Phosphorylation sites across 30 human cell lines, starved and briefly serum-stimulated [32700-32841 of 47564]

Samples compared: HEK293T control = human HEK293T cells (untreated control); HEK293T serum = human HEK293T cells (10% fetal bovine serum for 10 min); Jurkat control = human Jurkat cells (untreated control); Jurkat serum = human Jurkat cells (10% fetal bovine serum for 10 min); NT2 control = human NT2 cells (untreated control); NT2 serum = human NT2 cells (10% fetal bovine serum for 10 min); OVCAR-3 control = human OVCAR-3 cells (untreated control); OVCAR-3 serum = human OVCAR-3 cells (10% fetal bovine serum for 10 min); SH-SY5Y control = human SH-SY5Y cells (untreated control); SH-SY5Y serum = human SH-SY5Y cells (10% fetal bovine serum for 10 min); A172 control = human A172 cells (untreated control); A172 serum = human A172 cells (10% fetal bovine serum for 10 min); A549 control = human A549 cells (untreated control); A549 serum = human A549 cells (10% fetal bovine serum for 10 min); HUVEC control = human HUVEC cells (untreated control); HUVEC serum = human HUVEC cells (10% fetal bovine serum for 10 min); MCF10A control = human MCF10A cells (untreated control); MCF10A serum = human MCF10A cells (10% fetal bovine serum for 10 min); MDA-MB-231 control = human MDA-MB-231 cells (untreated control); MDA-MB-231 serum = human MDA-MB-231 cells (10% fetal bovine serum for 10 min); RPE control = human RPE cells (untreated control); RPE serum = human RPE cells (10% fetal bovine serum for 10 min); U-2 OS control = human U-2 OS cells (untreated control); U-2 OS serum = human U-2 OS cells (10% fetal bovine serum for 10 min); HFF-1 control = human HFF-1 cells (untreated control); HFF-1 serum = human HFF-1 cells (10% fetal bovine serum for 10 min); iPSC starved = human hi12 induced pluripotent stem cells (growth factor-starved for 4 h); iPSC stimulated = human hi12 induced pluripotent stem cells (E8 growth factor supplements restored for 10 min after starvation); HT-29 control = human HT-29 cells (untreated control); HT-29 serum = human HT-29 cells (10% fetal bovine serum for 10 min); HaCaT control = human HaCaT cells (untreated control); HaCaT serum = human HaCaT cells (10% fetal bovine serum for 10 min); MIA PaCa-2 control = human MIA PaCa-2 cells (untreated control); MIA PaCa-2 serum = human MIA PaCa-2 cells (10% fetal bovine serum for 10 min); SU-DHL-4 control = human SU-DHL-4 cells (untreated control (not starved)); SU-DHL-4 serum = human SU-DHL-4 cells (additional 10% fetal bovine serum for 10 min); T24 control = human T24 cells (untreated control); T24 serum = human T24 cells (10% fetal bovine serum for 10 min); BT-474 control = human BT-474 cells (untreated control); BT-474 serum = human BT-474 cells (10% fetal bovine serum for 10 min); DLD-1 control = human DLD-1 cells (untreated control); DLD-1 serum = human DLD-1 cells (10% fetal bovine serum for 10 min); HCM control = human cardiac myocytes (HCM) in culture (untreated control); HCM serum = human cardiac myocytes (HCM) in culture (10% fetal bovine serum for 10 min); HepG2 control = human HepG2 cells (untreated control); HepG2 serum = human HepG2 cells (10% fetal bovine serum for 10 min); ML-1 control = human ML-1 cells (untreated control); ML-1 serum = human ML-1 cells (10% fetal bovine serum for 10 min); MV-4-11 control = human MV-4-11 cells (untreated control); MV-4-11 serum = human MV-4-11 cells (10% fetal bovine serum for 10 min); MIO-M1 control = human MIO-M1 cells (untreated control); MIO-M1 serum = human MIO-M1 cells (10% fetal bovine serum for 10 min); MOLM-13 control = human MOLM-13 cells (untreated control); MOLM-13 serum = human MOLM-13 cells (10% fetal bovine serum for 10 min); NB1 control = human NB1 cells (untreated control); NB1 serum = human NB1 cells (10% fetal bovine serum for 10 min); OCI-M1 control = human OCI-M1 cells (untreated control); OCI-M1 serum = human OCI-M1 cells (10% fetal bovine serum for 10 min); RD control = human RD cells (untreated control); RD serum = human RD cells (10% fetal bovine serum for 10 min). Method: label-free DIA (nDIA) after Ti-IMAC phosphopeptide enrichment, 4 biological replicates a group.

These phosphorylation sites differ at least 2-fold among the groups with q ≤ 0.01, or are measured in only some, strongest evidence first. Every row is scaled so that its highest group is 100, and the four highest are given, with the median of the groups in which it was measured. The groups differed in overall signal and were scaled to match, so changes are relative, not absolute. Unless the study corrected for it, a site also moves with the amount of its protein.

SPTBN1 S2332 (Spectrin beta chain, non-erythrocytic 1) [Q01082]: U-2 OS serum (100), U-2 OS control (98), OVCAR-3 serum (18), OVCAR-3 control (1); HSF1 S292 (Heat shock factor protein 1) [Q00613]: OCI-M1 serum (100), OCI-M1 control (76), MOLM-13 serum (69), MOLM-13 control (53), median of 10 (26); CACNA1H S44 (Voltage-dependent T-type calcium channel subunit alpha-1H) [O95180]: ML-1 control (100), ML-1 serum (56), iPSC stimulated (12), iPSC starved (9), median of 6 (9); KMT2C S3800 (Histone-lysine N-methyltransferase 2C) [Q8NEZ4]: MV-4-11 serum (100), MV-4-11 control (92), SU-DHL-4 serum (46), Jurkat serum (43), median of 12 (23); C2CD2L Y407 (Phospholipid transfer protein C2CD2L) [O14523]: RPE serum (100), RPE control (28), OVCAR-3 control (23), OVCAR-3 serum (19), median of 8 (15); TBC1D9B S796 (TBC1 domain family member 9B) [Q66K14]: HCM serum (100), HCM control (26), HaCaT serum (13), HaCaT control (<1); SIRT6 T337 (NAD-dependent protein deacylase sirtuin-6) [Q8N6T7]: NB1 control (100), NB1 serum (99), A172 serum (87), A172 control (1); CTDSP2 S5 (Carboxy-terminal domain RNA polymerase II polypeptide A small phosphatase 2) [O14595]: MIO-M1 serum (100), MDA-MB-231 control (80), OVCAR-3 control (71), MIO-M1 control (52), median of 10 (31); ZFHX4 T1957 (Zinc finger homeobox protein 4) [Q86UP3]: T24 control (100), MIO-M1 control (85), MIO-M1 serum (39), T24 serum (29), median of 14 (11); SYDE1 S199 (Rho GTPase-activating protein SYDE1) [Q6ZW31]: MIO-M1 serum (100), HFF-1 serum (50), MIO-M1 control (39), HCM control (36), median of 14 (22); EP400 S2686 (E1A-binding protein p400) [Q96L91]: SH-SY5Y control (100), SU-DHL-4 serum (99), SH-SY5Y serum (97), NB1 serum (87), median of 16 (70); DIAPH1 S866 (Protein diaphanous homolog 1) [O60610]: OCI-M1 control (100), OCI-M1 serum (89), MOLM-13 serum (51), MV-4-11 serum (48), median of 10 (36); PKD2 S831 (Polycystin-2) [Q13563]: HCM serum (100), HCM control (99), T24 control (17), T24 serum (8); CDAN1 T75 (Codanin-1) [Q8IWY9]: HEK293T control (100), BT-474 serum (38), Jurkat control (33), MIO-M1 control (31), median of 12 (18); NIPBL S2658 (Nipped-B-like protein) [Q6KC79]: HT-29 serum (100), HT-29 control (95), SH-SY5Y control (89), SU-DHL-4 control (87), median of 60 (60); RBMS2 S35 (RNA-binding motif, single-stranded-interacting protein 2) [Q15434]: MDA-MB-231 control (100), HUVEC control (96), OVCAR-3 control (89), MDA-MB-231 serum (73), median of 16 (28); CBX4 S90 (E3 SUMO-protein ligase CBX4) [O00257]: HEK293T serum (100), HEK293T control (76), MDA-MB-231 control (20), OCI-M1 serum (16), median of 12 (10); HERC2 T272 (E3 ubiquitin-protein ligase HERC2) [O95714]: OCI-M1 control (100), OCI-M1 serum (79), ML-1 control (66), ML-1 serum (63), median of 10 (18); WASHC2A T935 (WASH complex subunit 2A) [Q641Q2]: OCI-M1 control (100), OCI-M1 serum (71), HUVEC serum (69), MV-4-11 control (67), median of 22 (36); PITPNC1 S274 (Cytoplasmic phosphatidylinositol transfer protein 1) [Q9UKF7]: SH-SY5Y control (100), SH-SY5Y serum (83), ML-1 control (82), NB1 control (77), median of 8 (68); PDLIM5 S217 (PDZ and LIM domain protein 5) [Q96HC4]: HCM serum (100), HCM control (83), RPE serum (53), T24 control (27), median of 10 (24); EPS15 S681 (Epidermal growth factor receptor substrate 15) [P42566]: MCF10A control (100), MV-4-11 serum (71), MIO-M1 control (69), NT2 serum (52), median of 14 (39); ANKRD36C T1337 (Ankyrin repeat domain-containing protein 36C) [Q5JPF3]: SU-DHL-4 serum (100), MIA PaCa-2 control (90), MIA PaCa-2 serum (81), SU-DHL-4 control (73), median of 22 (32).
CLEC14A S487 (C-type lectin domain family 14 member A) [Q86T13]: HUVEC serum (100), HUVEC control (<1); IRAK1 S601 (Interleukin-1 receptor-associated kinase 1) [P51617]: MIO-M1 control (100), HT-29 control (84), HT-29 serum (67), ML-1 control (66), median of 16 (37); CAMKK1 Y91 (Calcium/calmodulin-dependent protein kinase kinase 1) [Q8N5S9]: DLD-1 control (100), RPE control (84), iPSC starved (51), MCF10A control (46), median of 30 (24); UBAP2L T93 (Ubiquitin-associated protein 2-like) [Q14157]: A172 control (100), RD serum (46), MOLM-13 control (35), MOLM-13 serum (32), median of 10 (18); CEP135 S383 (Centrosomal protein of 135 kDa) [Q66GS9]: SU-DHL-4 control (100), SU-DHL-4 serum (74), SH-SY5Y control (42), DLD-1 control (20), median of 14 (13); CCDC85C T269 (Coiled-coil domain-containing protein 85C) [A6NKD9]: HepG2 serum (100), DLD-1 serum (90), HepG2 control (2), DLD-1 control (1); IFT46 T24 (Intraflagellar transport protein 46 homolog) [Q9NQC8]: HaCaT control (100), T24 control (100), HaCaT serum (82), HT-29 serum (66), median of 16 (16); TRIOBP S44 (TRIO and F-actin-binding protein) [Q9H2D6]: ML-1 serum (100), NB1 serum (92), NB1 control (91), iPSC starved (40), median of 12 (22); CTDP1 S416 (RNA polymerase II subunit A C-terminal domain phosphatase) [Q9Y5B0]: SU-DHL-4 serum (100), SU-DHL-4 control (91), BT-474 control (74), MIO-M1 control (46), median of 24 (16); FRMD4A T906 (FERM domain-containing protein 4A) [Q9P2Q2]: HCM control (100), RPE serum (93), A172 serum (92), HCM serum (75), median of 12 (38); MPDZ S352 (Multiple PDZ domain protein) [O75970]: HFF-1 serum (100), RPE serum (96), RPE control (1), HFF-1 control (<1); PPIP5K2 T1185 (Inositol hexakisphosphate and diphosphoinositol-pentakisphosphate kinase 2) [O43314]: OCI-M1 control (100), OCI-M1 serum (97), ML-1 control (76), BT-474 control (73), median of 14 (33); YLPM1 S903 (YLP motif-containing protein 1) [P49750]: SU-DHL-4 control (100), SU-DHL-4 serum (65), HaCaT serum (38), HaCaT control (30), median of 10 (26); TMEM200A T172 (Transmembrane protein 200A) [Q86VY9]: DLD-1 serum (100), DLD-1 control (98), HCM serum (5), HCM control (3); STIL S395 (SCL-interrupting locus protein) [Q15468]: Jurkat serum (100), Jurkat control (89), U-2 OS serum (54), NT2 serum (49), median of 16 (9); CCNB2 S99 (G2/mitotic-specific cyclin-B2) [O95067]: HaCaT control (100), HaCaT serum (76), MV-4-11 serum (3), MV-4-11 control (<1); MCM2 T35 (DNA replication licensing factor MCM2) [P49736]: Jurkat serum (100), Jurkat control (<1); MAGEC1 S217 (Melanoma-associated antigen C1) [O60732]: U-2 OS control (100), U-2 OS serum (92), SH-SY5Y serum (3), SH-SY5Y control (3); CCR1 S332 (C-C chemokine receptor type 1) [P32246]: MV-4-11 serum (100), MV-4-11 control (33), MOLM-13 serum (7), MOLM-13 control (3); GRAMD2B S49 (GRAM domain-containing protein 2B) [Q96HH9]: OVCAR-3 serum (100), MIO-M1 serum (61), OVCAR-3 control (54), HFF-1 serum (50), median of 18 (12); WNK3 S1070 (Serine/threonine-protein kinase WNK3) [Q9BYP7]: NT2 serum (100), iPSC stimulated (86), iPSC starved (74), U-2 OS serum (39), median of 10 (15); AHCTF1 S1081 (Protein ELYS) [Q8WYP5]: SH-SY5Y serum (100), HEK293T control (100), SH-SY5Y control (99), NT2 control (94), median of 10 (81); SZT2 T2289 (KICSTOR complex protein SZT2) [Q5T011]: SU-DHL-4 control (100), HFF-1 control (88), HFF-1 serum (61), SU-DHL-4 serum (38), median of 10 (25).
TROAP T415 (Tastin) [Q12815]: OVCAR-3 serum (100), OCI-M1 serum (97), OCI-M1 control (85), OVCAR-3 control (66), median of 26 (33); SMARCAD1 S239 (SWI/SNF-related matrix-associated actin-dependent regulator of chromatin subfamily A containing DEAD/H box 1) [Q9H4L7]: U-2 OS serum (100), Jurkat serum (94), Jurkat control (53), U-2 OS control (47), median of 24 (11); MAP3K9 S548 (Mitogen-activated protein kinase kinase kinase 9) [P80192]: MCF10A control (100), HaCaT serum (87), MCF10A serum (73), NT2 control (72), median of 14 (29); PALM3 S544 (Paralemmin-3) [A6NDB9]: A172 serum (100), U-2 OS control (71), A172 control (56), U-2 OS serum (48), median of 10 (14); KCNQ5 S902 (Potassium voltage-gated channel subfamily KQT member 5) [Q9NR82]: HFF-1 control (100), RD control (92), RD serum (89), MIO-M1 control (84), median of 18 (15); FLT4 S1217 (Vascular endothelial growth factor receptor 3) [P35916]: HUVEC control (100), A172 serum (91), A172 control (75), HUVEC serum (54), median of 6 (54); KCNK3 S324 (Potassium channel subfamily K member 3) [O14649]: ML-1 control (100), ML-1 serum (52), NB1 control (22), NB1 serum (17), median of 6 (17); CCDC9 T385 (Coiled-coil domain-containing protein 9) [Q9Y3X0]: iPSC starved (100), A172 control (38), MDA-MB-231 control (32), A172 serum (27), median of 14 (19); USP37 S770 (Ubiquitin carboxyl-terminal hydrolase 37) [Q86T82]: iPSC stimulated (100), NT2 control (69), MV-4-11 control (52), MV-4-11 serum (40), median of 14 (22); DHX29 S580 (ATP-dependent RNA helicase DHX29) [Q7Z478]: MCF10A control (100), MCF10A serum (74), MDA-MB-231 serum (11), MDA-MB-231 control (11), median of 6 (11); PRPF4 S185 (U4/U6 small nuclear ribonucleoprotein Prp4) [O43172]: MOLM-13 serum (100), MOLM-13 control (84), SU-DHL-4 control (69), SU-DHL-4 serum (62), median of 10 (44); FARP1 S336 (FERM, ARHGEF and pleckstrin domain-containing protein 1) [Q9Y4F1]: OVCAR-3 control (100), OVCAR-3 serum (85), T24 serum (56), ML-1 control (18), median of 8 (17); PLXNA1 S1631 (Plexin-A1) [Q9UIW2]: HEK293T control (100), OVCAR-3 control (89), T24 control (77), Jurkat control (69), median of 18 (10); SPEG S2559 (Striated muscle preferentially expressed protein kinase) [Q15772]: A172 control (100), A172 serum (76), RD control (23), NT2 serum (15), median of 12 (9); DOK1 Y449 (Docking protein 1) [Q99704]: MV-4-11 control (100), MV-4-11 serum (41), OCI-M1 serum (31), MOLM-13 control (31), median of 10 (12); CLMP S361 (CXADR-like membrane protein) [Q9H6B4]: HFF-1 serum (100), MIO-M1 serum (55), HFF-1 control (1), MIO-M1 control (<1); PAG1 S351 (Phosphoprotein associated with glycosphingolipid-enriched microdomains 1) [Q9NWQ8]: NB1 control (100), RD serum (99), RD control (84), NB1 serum (54), median of 12 (29); DDR2 S446 (Discoidin domain-containing receptor 2) [Q16832]: A172 serum (100), MIO-M1 serum (34), HCM control (31), RPE serum (24), median of 12 (13); RIMS2 S1030 (Regulating synaptic membrane exocytosis protein 2) [Q9UQ26]: NB1 control (100), SU-DHL-4 control (46), SU-DHL-4 serum (46), SH-SY5Y control (13), median of 12 (10); CAPN2 T455 (Calpain-2 catalytic subunit) [P17655]: HCM serum (100), HCM control (62), RPE control (18), A172 serum (16), median of 10 (10); AUTS2 S853 (Autism susceptibility gene 2 protein) [Q8WXX7]: SH-SY5Y control (100), SH-SY5Y serum (<1); PTPN6 T394 (Tyrosine-protein phosphatase non-receptor type 6) [P29350]: MV-4-11 serum (100), MV-4-11 control (85), MOLM-13 serum (79), MOLM-13 control (61), median of 6 (61); TGFB1I1 S192 (Transforming growth factor beta-1-induced transcript 1 protein) [O43294]: MIO-M1 serum (100), MIO-M1 control (98), HFF-1 control (83), T24 serum (64), median of 22 (41).
NEK7 S204 (Serine/threonine-protein kinase Nek7) [Q8TDX7]: Jurkat serum (100), MIO-M1 control (95), A172 control (89), A172 serum (87), median of 12 (43); PPRC1 T181 (Peroxisome proliferator-activated receptor gamma coactivator-related protein 1) [Q5VV67]: OVCAR-3 serum (100), OVCAR-3 control (96), Jurkat control (46), Jurkat serum (36), median of 16 (17); PTPN6 S40 (Tyrosine-protein phosphatase non-receptor type 6) [P29350]: MV-4-11 control (100), MV-4-11 serum (95), MOLM-13 serum (65), MOLM-13 control (46), median of 10 (21); SIN3A S450 (Paired amphipathic helix protein Sin3a) [Q96ST3]: MV-4-11 control (100), MV-4-11 serum (56), HaCaT serum (6), T24 serum (2), median of 6 (2); CNNM4 S652 (Metal transporter CNNM4) [Q6P4Q7]: NB1 control (100), SH-SY5Y control (60), SH-SY5Y serum (38), iPSC starved (17), median of 12 (14); TNRC6B S1091 (Trinucleotide repeat-containing gene 6B protein) [Q9UPQ9]: HFF-1 serum (100), HCM serum (42), HCM control (9), HFF-1 control (8), median of 8 (7); SUN1 S103 (SUN domain-containing protein 1) [O94901]: HaCaT serum (100), T24 control (97), RD serum (79), HaCaT control (79), median of 28 (26); RACK1 T134 (Small ribosomal subunit protein RACK1) [P63244]: MOLM-13 control (100), MOLM-13 serum (98), ML-1 control (31), ML-1 serum (16), median of 6 (16); PPIP5K2 S1029 (Inositol hexakisphosphate and diphosphoinositol-pentakisphosphate kinase 2) [O43314]: NB1 control (100), RD control (62), HFF-1 serum (55), RD serum (44), median of 16 (18); FRY S1955 (Protein furry homolog) [Q5TBA9]: MV-4-11 control (100), HT-29 control (87), HT-29 serum (70), MV-4-11 serum (69), median of 10 (58); ANK3 S4350 (Ankyrin-3) [Q12955]: HaCaT control (100), OVCAR-3 serum (45), OVCAR-3 control (29), HEK293T control (20), median of 10 (9); CBLB S831 (E3 ubiquitin-protein ligase CBL-B) [Q13191]: MIO-M1 serum (100), A172 serum (81), ML-1 serum (56), MIO-M1 control (51), median of 14 (29); APOL1 S314 (Apolipoprotein L1) [O14791]: HepG2 serum (100), HepG2 control (87), ML-1 serum (6), ML-1 control (5); DMXL2 T330 (DmX-like protein 2) [Q8TDJ6]: DLD-1 serum (100), HCM control (57), Jurkat control (36), A172 control (35), median of 18 (21); ANXA5 Y94 (Annexin A5) [P08758]: HFF-1 control (100), HFF-1 serum (96), HUVEC control (57), HUVEC serum (56), median of 10 (51); OSMR S800 (Oncostatin-M-specific receptor subunit beta) [Q99650]: HepG2 serum (100), HCM control (71), HepG2 control (43), HCM serum (29), median of 6 (29); LATS1 S909 (Serine/threonine-protein kinase LATS1) [O95835]: HCM control (100), HepG2 serum (46), MIO-M1 control (42), HepG2 control (35), median of 8 (32); EVPL S361 (Envoplakin) [Q92817]: HaCaT control (100), HaCaT serum (89), MCF10A control (44), MCF10A serum (35), median of 8 (13); NUBP1 S312 (Cytosolic Fe-S cluster assembly factor NUBP1) [P53384]: HepG2 control (100), HepG2 serum (79), MIO-M1 serum (66), MIO-M1 control (64), median of 20 (35); PIK3R5 S468 (Phosphoinositide 3-kinase regulatory subunit 5) [Q8WYR1]: MV-4-11 serum (100), MV-4-11 control (89), MOLM-13 control (13), Jurkat control (13), median of 8 (11); CAMSAP2 S963 (Calmodulin-regulated spectrin-associated protein 2) [Q08AD1]: NB1 control (100), NB1 serum (86), SH-SY5Y serum (54), SH-SY5Y control (53), median of 6 (53); EPB41L3 T56 (Band 4.1-like protein 3) [Q9Y2J2]: NB1 control (100), NB1 serum (92), HUVEC control (70), HUVEC serum (55), median of 22 (19); PAPSS2 T579 (Bifunctional 3'-phosphoadenosine 5'-phosphosulfate synthase 2) [O95340]: HCM control (100), HCM serum (92), DLD-1 control (5), DLD-1 serum (4).
ASH2L S316 (Set1/Ash2 histone methyltransferase complex subunit ASH2) [Q9UBL3]: OCI-M1 control (100), RD serum (86), RD control (82), OCI-M1 serum (80), median of 26 (41); OAS3 S247 (2'-5'-oligoadenylate synthase 3) [Q9Y6K5]: HaCaT serum (100), HaCaT control (36), MCF10A control (6), MCF10A serum (<1); NIPBL S243 (Nipped-B-like protein) [Q6KC79]: MV-4-11 serum (100), MV-4-11 control (74), OCI-M1 serum (37), MOLM-13 serum (24), median of 8 (20); EEPD1 S385 (Endonuclease/exonuclease/phosphatase family domain-containing protein 1) [Q7L9B9]: MV-4-11 serum (100), MV-4-11 control (98), A549 serum (8), A549 control (7); NUSAP1 S363 (Nucleolar and spindle-associated protein 1) [Q9BXS6]: T24 control (100), HT-29 serum (90), HaCaT serum (87), U-2 OS control (79), median of 20 (41); MICALL2 S247 (MICAL-like protein 2) [Q8IY33]: MIA PaCa-2 serum (100), HEK293T control (27), Jurkat serum (13), HEK293T serum (10), median of 6 (10); LIME1 Y200 (Lck-interacting transmembrane adapter 1) [Q9H400]: HT-29 control (100), HT-29 serum (74), A172 control (6), SU-DHL-4 control (5), median of 6 (5); LARP4 S385 (La-related protein 4) [Q71RC2]: MDA-MB-231 serum (100), MDA-MB-231 control (65), MV-4-11 control (27), MV-4-11 serum (<1); GAPVD1 T462 (GTPase-activating protein and VPS9 domain-containing protein 1) [Q14C86]: MDA-MB-231 control (100), HFF-1 control (77), A172 control (70), RPE control (61), median of 10 (25); SSRP1 S667 (FACT complex subunit SSRP1) [Q08945]: OVCAR-3 serum (100), OVCAR-3 control (87), MIA PaCa-2 control (75), HEK293T control (65), median of 10 (50); MTDH S146 (Protein LYRIC) [Q86UE4]: MDA-MB-231 serum (100), MDA-MB-231 control (86), OCI-M1 serum (77), OCI-M1 control (50), median of 16 (32); BUD13 S259 (BUD13 homolog) [Q9BRD0]: MV-4-11 control (100), MV-4-11 serum (95), HaCaT serum (61), HaCaT control (1); LAD1 T482 (Ladinin-1) [O00515]: HaCaT control (100), HT-29 control (68), HaCaT serum (59), BT-474 control (31), median of 10 (26); TAOK1 T480 (Serine/threonine-protein kinase TAO1) [Q7L7X3]: HCM control (100), NB1 control (39), HFF-1 control (38), SH-SY5Y serum (33), median of 28 (10); ARHGAP15 S7 (Rho GTPase-activating protein 15) [Q53QZ3]: Jurkat control (100), Jurkat serum (74), SU-DHL-4 control (66), SU-DHL-4 serum (58), median of 6 (58); APP Y762 (Amyloid-beta precursor protein) [P05067]: HCM serum (100), HCM control (84), HUVEC serum (47), HUVEC control (24), median of 10 (16); BTBD10 S75 (BTB/POZ domain-containing protein 10) [Q9BSF8]: Jurkat serum (100), Jurkat control (73), NT2 serum (39), HEK293T control (37), median of 26 (16); ACLY T506 (ATP-citrate synthase) [P53396]: MIO-M1 serum (100), ML-1 control (99), HCM serum (65), HCM control (57), median of 12 (36); WDR3 S923 (WD repeat-containing protein 3) [Q9UNX4]: U-2 OS serum (100), U-2 OS control (67), MDA-MB-231 serum (56), OCI-M1 control (51), median of 30 (18); TXLNA S495 (Alpha-taxilin) [P40222]: RD control (100), T24 serum (96), RD serum (87), MIO-M1 serum (64), median of 36 (12); TLE4 S339 (Transducin-like enhancer protein 4) [Q04727]: HFF-1 control (100), HFF-1 serum (<1); OFD1 T706 (Centriole and centriolar satellite protein OFD1) [O75665]: SU-DHL-4 serum (100), MOLM-13 serum (80), OCI-M1 serum (70), MOLM-13 control (56), median of 6 (56); BRSK1 S432 (Serine/threonine-protein kinase BRSK1) [Q8TDC3]: SH-SY5Y control (100), A172 control (64), SH-SY5Y serum (37), NB1 control (15), median of 6 (15).
GPHN T266 (Gephyrin) [Q9NQX3]: OVCAR-3 serum (100), NB1 serum (56), OVCAR-3 control (55), HCM serum (39), median of 6 (39); DMWD T461 (Dystrophia myotonica WD repeat-containing protein) [Q09019]: HEK293T serum (100), HFF-1 serum (16), MDA-MB-231 serum (10), MDA-MB-231 control (2), median of 6 (2); ANKS6 S822 (Ankyrin repeat and SAM domain-containing protein 6) [Q68DC2]: HEK293T serum (100), HEK293T control (85), ML-1 serum (59), ML-1 control (52), median of 18 (29); SETD5 S591 (Histone-lysine N-methyltransferase SETD5) [Q9C0A6]: T24 serum (100), MIA PaCa-2 serum (56), OVCAR-3 serum (36), OVCAR-3 control (19), median of 12 (12); LPAR3 S343 (Lysophosphatidic acid receptor 3) [Q9UBY5]: NB1 serum (100), NB1 control (94), NT2 serum (71), NT2 control (36), median of 8 (9); PBX2 Y394 (Pre-B-cell leukemia transcription factor 2) [P40425]: HFF-1 serum (100), HFF-1 control (55), MIA PaCa-2 serum (55), HT-29 serum (51), median of 18 (22); SPECC1L S847 (Cytospin-A) [Q69YQ0]: HCM control (100), HCM serum (34), RPE serum (11), RPE control (<1); MUS81 S101 (Structure-specific endonuclease subunit MUS81) [Q96NY9]: Jurkat serum (100), BT-474 serum (99), BT-474 control (82), U-2 OS serum (65), median of 12 (43); SOX9 S223 (Transcription factor SOX-9) [P48436]: HepG2 serum (100), HepG2 control (97), MIA PaCa-2 serum (75), DLD-1 control (66), median of 14 (41); CEP170 T1058 (Centrosomal protein of 170 kDa) [Q5SW79]: MV-4-11 control (100), HUVEC serum (100), HUVEC control (97), MV-4-11 serum (85), median of 18 (21); ITGB4 S1736 (Integrin beta-4) [P16144]: HT-29 serum (100), HT-29 control (15), MCF10A control (5), MCF10A serum (<1); BMS1 T800 (Ribosome biogenesis protein BMS1 homolog) [Q14692]: SU-DHL-4 control (100), SU-DHL-4 serum (88), MIA PaCa-2 control (45), MIA PaCa-2 serum (35), median of 6 (35); ZFP91 S101 and/or S103 (E3 ubiquitin-protein ligase ZFP91) [Q96JP5]: HaCaT control (100), HaCaT serum (66), BT-474 control (56), BT-474 serum (41), median of 16 (22); EHD2 T131 (EH domain-containing protein 2) [Q9NZN4]: HCM serum (100), HUVEC control (96), HCM control (77), HUVEC serum (51), median of 10 (11); CCT7 T4 (T-complex protein 1 subunit eta) [Q99832]: NB1 control (100), HUVEC serum (60), HT-29 control (53), MCF10A control (45), median of 26 (32); ZNF408 S346 (Zinc finger protein 408) [Q9H9D4]: NT2 control (100), NT2 serum (<1); SRCIN1 S907 (SRC kinase signaling inhibitor 1) [Q9C0H9]: BT-474 control (100), BT-474 serum (31), HT-29 control (4), HT-29 serum (2); CDK6 S290 (Cyclin-dependent kinase 6) [Q00534]: OCI-M1 serum (100), OCI-M1 control (88), SU-DHL-4 control (30), SU-DHL-4 serum (24), median of 10 (12); ATAD3B S105 (ATPase family AAA domain-containing protein 3B) [Q5T9A4]: HepG2 control (100), ML-1 control (78), HepG2 serum (75), ML-1 serum (66), median of 20 (46); CCZ1B S266 (Vacuolar fusion protein CCZ1 homolog B) [P86790]: MIO-M1 control (100), MIO-M1 serum (99), SH-SY5Y control (86), SH-SY5Y serum (85), median of 60 (52); BTRC S284 (F-box/WD repeat-containing protein 1A) [Q9Y297]: BT-474 serum (100), BT-474 control (<1); CDT1 S411 (DNA replication factor Cdt1) [Q9H211]: MV-4-11 control (100), MV-4-11 serum (59), OCI-M1 serum (31), DLD-1 serum (25), median of 10 (24); BCLAF1 S658 (Bcl-2-associated transcription factor 1) [Q9NYF8]: HepG2 control (100), HepG2 serum (98), MCF10A control (96), HEK293T control (94), median of 60 (63).
SATB2 S7 (DNA-binding protein SATB2) [Q9UPW6]: HEK293T control (100), DLD-1 control (57), OCI-M1 control (56), OCI-M1 serum (46), median of 14 (17); PAK6 S263 (Serine/threonine-protein kinase PAK 6) [Q9NQU5]: BT-474 control (100), HaCaT control (98), BT-474 serum (64), DLD-1 control (32), median of 12 (15); MORC3 S497 (MORC family CW-type zinc finger protein 3) [Q14149]: HepG2 serum (100), HepG2 control (45), OCI-M1 control (22), OCI-M1 serum (21), median of 8 (11); IGSF9 S797 (Protein turtle homolog A) [Q9P2J2]: OVCAR-3 control (100), OVCAR-3 serum (93), BT-474 serum (58), NT2 control (53), median of 14 (38).